Mouse blood plasma metabolites after iron loading and graded total-body gamma irradiation (negative-ion LC-MS)

Mice received intravenous saline or iron dextran over two weeks as a model of transfusional iron overload. They were then left unirradiated or exposed to 7 to 11 Gy of caesium-137 gamma rays, delivered as two fractions three hours apart, and plasma was sampled four days afterwards. Doses in this range are marrow-ablative, like the conditioning given before haematopoietic stem cell transplantation.

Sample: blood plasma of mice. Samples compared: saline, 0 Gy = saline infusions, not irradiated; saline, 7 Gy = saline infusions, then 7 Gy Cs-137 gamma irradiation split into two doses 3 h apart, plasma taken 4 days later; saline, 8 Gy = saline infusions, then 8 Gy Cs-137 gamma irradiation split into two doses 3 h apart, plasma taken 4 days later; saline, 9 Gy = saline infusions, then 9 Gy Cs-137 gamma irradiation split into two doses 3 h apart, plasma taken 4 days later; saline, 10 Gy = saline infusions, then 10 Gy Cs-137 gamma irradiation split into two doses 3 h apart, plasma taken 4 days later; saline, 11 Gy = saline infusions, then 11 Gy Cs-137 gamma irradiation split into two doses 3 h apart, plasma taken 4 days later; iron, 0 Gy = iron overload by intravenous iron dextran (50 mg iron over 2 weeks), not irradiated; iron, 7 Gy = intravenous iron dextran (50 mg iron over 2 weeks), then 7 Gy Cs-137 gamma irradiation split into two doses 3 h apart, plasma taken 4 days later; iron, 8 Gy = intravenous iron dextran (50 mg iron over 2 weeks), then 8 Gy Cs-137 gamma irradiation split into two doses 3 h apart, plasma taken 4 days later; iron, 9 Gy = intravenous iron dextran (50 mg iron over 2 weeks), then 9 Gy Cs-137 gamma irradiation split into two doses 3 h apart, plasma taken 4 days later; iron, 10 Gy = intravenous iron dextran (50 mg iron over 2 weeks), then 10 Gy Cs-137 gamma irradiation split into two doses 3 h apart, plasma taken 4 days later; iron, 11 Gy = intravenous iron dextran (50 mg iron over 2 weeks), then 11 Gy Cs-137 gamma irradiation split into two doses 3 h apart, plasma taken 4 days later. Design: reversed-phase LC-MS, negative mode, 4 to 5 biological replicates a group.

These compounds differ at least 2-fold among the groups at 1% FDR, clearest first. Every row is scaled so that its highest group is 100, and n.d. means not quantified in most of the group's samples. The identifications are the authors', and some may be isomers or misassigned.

compound	saline, 0 Gy	saline, 7 Gy	saline, 8 Gy	saline, 9 Gy	saline, 10 Gy	saline, 11 Gy	iron, 0 Gy	iron, 7 Gy	iron, 8 Gy	iron, 9 Gy	iron, 10 Gy	iron, 11 Gy
cIMP	100	23	13	28	25	15	26	15	9	10	11	10
6-Hydroxykynurenic acid	100	43	40	47	51	41	74	34	26	24	24	7
3-Sulfocatechol	86	49	34	100	99	40	49	42	14	17	45	7
Ribose 1-phosphate	100	37	20	59	40	28	66	24	20	38	29	30
CMP	100	58	29	66	61	35	64	39	28	32	44	10
Uric acid	78	38	34	47	49	26	100	36	29	74	35	28
Stearidonic acid	100	46	46	63	51	36	91	64	47	69	32	34
4-Acetamidobutanoic acid	84	68	64	82	100	68	43	44	48	42	30	50
N-Succinyl-glutamate 5-semialdehyde	87	66	54	100	87	88	68	65	27	44	49	64
Tetrahydrofolic acid	100	63	68	60	59	56	76	65	45	43	38	53
Phosphocreatine	42	42	62	68	76	81	59	66	68	73	100	93
alpha-Linolenic acid	100	49	49	66	62	44	68	67	44	59	43	38

Nucleotide-related metabolites, including cIMP, CMP and ribose 1-phosphate, are highest in unirradiated saline-infused mice and lower at every radiation dose. Irradiation destroys radiosensitive blood-forming and immune cells, which may contribute to this drop. 6-Hydroxykynurenic acid, a tryptophan-pathway product, is lowest in iron-loaded mice at 11 Gy, whereas phosphocreatine is higher in most irradiated groups than in unirradiated saline-infused mice.